## Fecal metabolites of domestic cats before, during and after clindamycin given with a synbiotic or a placebo

Healthy adult research cats were given 75 mg of oral clindamycin once daily for 21 days, followed an hour later by either an empty-capsule placebo or a commercial synbiotic. Clindamycin is a lincosamide antibiotic that is especially active against anaerobic gut bacteria. The synbiotic combines Bifidobacterium, Enterococcus and Lactobacillus strains with fructooligosaccharide and arabinogalactan. Feces from three consecutive days were pooled per cat at baseline, at the end of treatment and after a six-week washout, then profiled by GC-TOF mass spectrometry.

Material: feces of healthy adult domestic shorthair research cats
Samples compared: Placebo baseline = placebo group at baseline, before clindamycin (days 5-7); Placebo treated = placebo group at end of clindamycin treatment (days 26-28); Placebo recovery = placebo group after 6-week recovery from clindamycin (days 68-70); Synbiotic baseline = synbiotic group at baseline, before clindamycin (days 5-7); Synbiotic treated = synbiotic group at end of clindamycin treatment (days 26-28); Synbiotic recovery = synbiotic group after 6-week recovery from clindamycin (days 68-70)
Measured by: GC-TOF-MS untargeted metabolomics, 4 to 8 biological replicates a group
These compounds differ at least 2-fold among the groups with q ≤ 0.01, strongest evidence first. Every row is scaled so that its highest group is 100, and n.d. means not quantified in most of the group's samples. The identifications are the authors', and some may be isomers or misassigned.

metabolite	Placebo baseline	Placebo treated	Placebo recovery	Synbiotic baseline	Synbiotic treated	Synbiotic recovery
3-(3-Hydroxyphenyl)propionic acid	99	<1	1	100	<1	<1
Raffinose	<1	100	<1	<1	<1	<1
Isomaltose	<1	100	<1	<1	<1	<1
Galactinol	2	100	<1	1	8	1
Lactose	8	100	<1	4	4	<1
Melezitose	2	100	2	2	68	2
3-(4-Hydroxyphenyl)propionic acid	58	5	25	100	8	23
Guanosine	7	100	2	14	60	2
Inosine	11	100	2	28	33	3
Lactamide	2	100	10	<1	12	5
Piperidone	65	1	48	36	2	100
Lactic acid	2	100	35	<1	21	12
Deoxycholic acid	100	<1	9	36	2	5
Tyrosine	65	10	100	50	17	76
4-Hydroxyphenyllactic acid	22	25	100	6	44	76
2,8-Dihydroxyquinoline	32	100	14	12	90	11
Palatinitol	8	100	5	6	46	4
Glycerol 3-galactoside	10	100	6	4	26	4
Maltotriitol	8	100	2	2	15	3
3-Hydroxyphenylacetic acid	13	2	7	100	6	7
1-Kestose	12	100	3	4	67	6
Maltitol	13	100	10	4	45	13
Sucrose	2	100	2	2	11	1
Galacturonic acid	50	100	5	18	45	6
Sophorose	3	100	2	2	2	1
Gentiobiose	20	100	20	8	95	20
Urocanic acid	38	5	100	62	8	76
Xanthine	100	5	55	93	18	43
2-Pyrrolidinone	14	100	37	9	34	27
Orotic acid	100	10	48	97	14	66
N-Acetylaspartic acid	100	8	45	23	27	38
Gluconic acid	12	100	7	5	3	3
Maltotriose	24	100	6	4	34	5
Uric acid	78	18	19	100	6	35
1,3-Propanediol	7	100	35	8	87	26
2-Hydroxyhexanoic acid	16	78	100	5	76	21
Pentadecanoic acid	39	25	14	100	17	16
2,4-Diaminobutyric acid	85	11	94	59	15	100
Cellobiose	65	100	8	15	19	9
Adenosine	40	85	10	22	100	12
Citric acid	100	15	9	28	27	25
1,5-Anhydroglucitol	10	23	27	6	100	12
N-Acetylgalactosamine	100	14	52	64	13	38
2-Hydroxybutyric acid	78	100	84	7	52	43
Proline	51	14	69	52	13	100
Mannosylglycerate	23	100	14	19	92	24
2,3-Dihydroxybutanoic acid	100	14	21	27	8	38
Ferulic acid	100	7	35	27	13	35
Adenine	100	23	68	39	9	51
Phosphoethanolamine	100	16	17	43	22	17
Uracil	84	15	61	100	36	74
Cystine	16	100	31	16	76	24
Lysine	91	20	82	100	27	42
Isoleucine	97	35	65	100	26	99
Guanine	100	29	82	64	15	62
Pseudouridine	100	21	40	79	31	96
3-Aminoisobutyric acid	27	41	100	83	12	65
Pyroglutamic acid	46	79	53	21	100	34
Pentitol	38	51	66	17	100	24
1-Hexadecanol	48	14	15	100	46	21
Homoserine	100	43	78	94	30	99
Valine	95	38	69	84	25	100
4-Hydroxybenzoic acid	100	17	72	44	24	90
4-Hydroxyhippuric acid	100	15	17	30	38	20
Threonine	68	55	87	52	21	100
Ribonic acid	69	63	20	17	100	22
Alanine	100	37	74	98	28	78
Serine	100	34	71	88	29	77
Methionine sulfoxide	95	23	82	100	33	71
Leucine	100	43	68	81	28	91
Ethanolamine	100	28	38	52	24	35
Cysteine	39	100	61	25	96	65
Glycine	100	29	86	72	32	77
2-Deoxytetronic acid	79	30	100	38	45	89
Methionine	100	26	53	66	30	74
Isothreonic acid	100	43	33	25	72	29
Phenylalanine	100	61	98	76	34	89
4-Hydroxybutyric acid	100	73	45	47	82	36

Di- and trisaccharides that gut bacteria normally ferment (raffinose, sucrose, lactose, isomaltose) peak at the end of treatment in the placebo group, and several others (melezitose, 1-kestose, gentiobiose) are also high at that time with the synbiotic. The bacterial products deoxycholic acid, a secondary bile acid, and 3-(3-hydroxyphenyl)propionic acid fall to near zero during treatment in both groups and remain low after the washout. The placebo end-of-treatment group includes only the cats that completed dosing, because four stopped early with severe gastrointestinal signs.